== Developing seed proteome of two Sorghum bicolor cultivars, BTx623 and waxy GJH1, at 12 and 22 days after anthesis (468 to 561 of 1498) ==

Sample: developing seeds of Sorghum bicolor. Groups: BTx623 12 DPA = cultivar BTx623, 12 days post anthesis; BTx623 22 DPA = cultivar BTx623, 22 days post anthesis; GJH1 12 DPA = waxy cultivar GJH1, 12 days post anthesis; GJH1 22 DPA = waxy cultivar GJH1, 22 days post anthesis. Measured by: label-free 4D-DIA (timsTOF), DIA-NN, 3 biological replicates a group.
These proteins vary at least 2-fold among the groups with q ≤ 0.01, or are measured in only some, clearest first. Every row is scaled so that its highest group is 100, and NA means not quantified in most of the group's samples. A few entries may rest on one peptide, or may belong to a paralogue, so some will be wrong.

gene	protein name	BTx623 12 DPA	BTx623 22 DPA	GJH1 12 DPA	GJH1 22 DPA
SORBI_3009G164100	E2 ubiquitin-conjugating enzyme	50	23	100	64
SORBI_3001G297700	Uncharacterized protein	100	35	77	11
SORBI_3003G356400	Uncharacterized protein	27	100	14	48
SORBI_3010G170300	4-hydroxy-7-methoxy-3-oxo-3,4-dihydro-2H-1,4-benzoxazin-2-yl glucosidebeta-D-glucosidase	26	36	31	100
SORBI_3007G173300	rhamnogalacturonan endolyase	100	50	43	27
SORBI_3005G080800	Knottin scorpion toxin-like domain-containing protein	100	97	33	22
SORBI_3003G286100	Mitochondrial import receptor subunit TOM7-1	24	NA	100	72
SORBI_3006G181300	Tyrosinase copper-binding domain-containing protein	85	100	23	52
SORBI_3010G136300	Uncharacterized protein	25	51	74	100
SORBI_3005G156100	Long-chain-fatty-acid--CoA ligase	100	35	84	28
SORBI_3001G194900	Electron transfer flavoprotein-ubiquinone oxidoreductase	34	59	62	100
SORBI_3001G022400	Late embryogenesis abundant protein LEA-2 subgroup domain-containing protein	34	23	93	100
SORBI_3004G062500	4-coumarate--CoA ligase	27	35	100	83
SORBI_3004G314400	UspA domain-containing protein	31	68	100	57
SORBI_3006G161300	Legumain prodomain domain-containing protein	100	59	37	38
SORBI_3001G518700	Knottins-like domain-containing protein	29	100	18	29
SORBI_3003G024700	Peroxidase	45	37	37	100
SORBI_3007G043000	Factor of DNA methylation 1-5/IDN2 domain-containing protein	100	35	48	22
SORBI_3003G294800	Phytocyanin domain-containing protein	22	44	32	100
SORBI_3001G093000	Uncharacterized protein	100	32	81	33
SORBI_3002G302300	Cysteine proteinase	29	57	26	100
SORBI_3008G160700	Methylcrotonoyl-CoA carboxylase subunit alpha, mitochondrial	31	69	38	100
SORBI_3001G084400	Glycosyltransferase	100	88	24	64
SORBI_3003G023800	Peptide N-acetyl-beta-D-glucosaminyl asparaginase amidase A N-terminal domain-containing protein	100	32	25	19
SORBI_3004G335800	Large ribosomal subunit protein bL9c	100	39	49	28
SORBI_3001G125300	Ethylene-insensitive protein 2	14	100	NA	NA
SORBI_3010G255600	Maintenance of Photosystem II under High light 2 C-terminal domain-containing protein	100	26	48	NA
SORBI_3006G204000	Plant heme peroxidase family profile domain-containing protein	100	100	52	34
SORBI_3006G096400	NADP-dependent oxidoreductase domain-containing protein	32	100	45	81
SORBI_3001G009300	Derlin	100	66	71	29
SORBI_3001G230100	acetyl-CoA C-acyltransferase	62	37	100	81
SORBI_3006G172700	Bifunctional inhibitor/plant lipid transfer protein/seed storage helical domain-containing protein	100	72	24	33
SORBI_3005G140001	Xyloglucan endotransglucosylase/hydrolase	91	19	100	49
SORBI_3003G242900	NAB domain-containing protein	100	55	90	35
SORBI_3005G170100	Uncharacterized protein	24	45	46	100
SORBI_3001G439400	GH10 domain-containing protein	93	29	100	41
SORBI_3010G104300	SHSP domain-containing protein	30	72	100	79
SORBI_3004G037300	Terpene cyclase/mutase family member	26	100	NA	92
SORBI_3009G188000	NAD(P)H dehydrogenase (quinone)	40	33	100	97
SORBI_3010G223200	AAA+ ATPase domain-containing protein	100	52	76	32
SORBI_3003G306600	Formamidase	51	97	34	100
SORBI_3006G146200	Uncharacterized protein	92	41	35	100
SORBI_3004G045300	Ribosomal protein L19	100	86	15	NA
SORBI_3005G086000	apyrase	36	59	63	100
SORBI_3004G333600	Heparanase-like protein 3	100	79	34	36
SORBI_3003G148800	Dihydrolipoamide acetyltransferase component of pyruvate dehydrogenase complex	33	64	43	100
SORBI_3001G514200	glutathione transferase	15	16	12	100
SORBI_3003G107300	Uncharacterized protein	100	29	NA	NA
SORBI_3003G005800	Salt stress root protein RS1	59	26	37	100
SORBI_3008G052000	Amidase domain-containing protein	94	33	100	36
SORBI_3001G399100	Uncharacterized protein	31	42	76	100
SORBI_3005G036100	2-carboxy-D-arabinitol-1-phosphatase	100	89	52	23
SORBI_3001G081800	Uncharacterized protein	68	100	21	29
SORBI_3003G227900	Cytochrome P450	25	80	38	100
SORBI_3003G221800	NADP-dependent oxidoreductase domain-containing protein	23	44	73	100
SORBI_3008G159000	Uncharacterized protein	NA	100	NA	30
SORBI_3003G372600	Uncharacterized protein	29	93	40	100
SORBI_3005G141500	Secreted protein	94	100	24	38
SORBI_3010G069700	Cytochrome P450	23	31	40	100
SORBI_3010G104900	EF-hand domain-containing protein	63	100	35	82
SORBI_3001G520500	CS domain-containing protein	35	30	100	71
SORBI_3009G010000	Uncharacterized protein	26	31	30	100
SORBI_3001G103800	Lecithin-cholesterol acyltransferase-like 1	100	53	33	36
SORBI_3001G203000	Thylakoid lumenal 17.4 kDa protein, chloroplastic	100	51	50	31
SORBI_3001G344500	Sucrose synthase	100	44	100	39
SORBI_3009G129800	Dienelactone hydrolase domain-containing protein	41	100	37	71
SORBI_3002G162100	Knottin scorpion toxin-like domain-containing protein	100	87	28	31
SORBI_3005G143900	RCC1-like domain-containing protein	24	41	84	100
SORBI_3010G026925	phosphopyruvate hydratase	39	36	100	73
SORBI_3006G034400	Amine oxidase	55	60	32	100
SORBI_3001G484100	AB hydrolase-1 domain-containing protein	54	86	20	100
SORBI_3010G164500	Meiosis 5	45	100	33	76
SORBI_3006G247800	Peroxidase	53	24	100	59
SORBI_3009G150700	Zinc-ribbon 15 domain-containing protein	24	100	37	50
SORBI_3002G195000	CENP-V/GFA domain-containing protein	18	63	NA	100
SORBI_3006G059900	adenylate dimethylallyltransferase (ADP/ATP-dependent)	26	41	48	100
SORBI_3004G302500	Thylakoid lumenal protein TL20.3, chloroplastic	100	24	25	NA
SORBI_3010G052200	Caffeoyl-CoA O-methyltransferase	100	69	64	32
SORBI_3009G086100	Peroxidase	100	20	28	26
SORBI_3006G211900	Probable cinnamyl alcohol dehydrogenase	100	39	72	29
SORBI_3001G216400	Flotillin-like	100	54	48	17
SORBI_3006G085300	RCC1-like domain-containing protein	100	73	71	38
SORBI_3002G274900	Uncharacterized protein	44	100	29	39
SORBI_3003G002300	Sugar phosphate transporter domain-containing protein	100	39	42	23
SORBI_3008G070100	DUF7866 domain-containing protein	100	61	42	32
SORBI_3010G270800	GDSL esterase/lipase	50	100	23	40
SORBI_3001G324600	Cystatin domain-containing protein	69	34	100	99
SORBI_3003G069500	4-hydroxy-4-methyl-2-oxoglutarate aldolase	26	36	53	100
SORBI_3004G146000	Fructose-bisphosphate aldolase	36	60	62	100
THI1-1	Thiamine thiazole synthase 1, chloroplastic	17	100	66	80
SORBI_3007G059400	Uncharacterized protein	NA	37	18	100
SORBI_3008G063500	Photosystem I reaction center subunit N, chloroplastic	100	54	31	NA
SORBI_3001G330000	AB hydrolase-1 domain-containing protein	100	87	93	34
SORBI_3004G028700	endo-polygalacturonase	38	85	49	100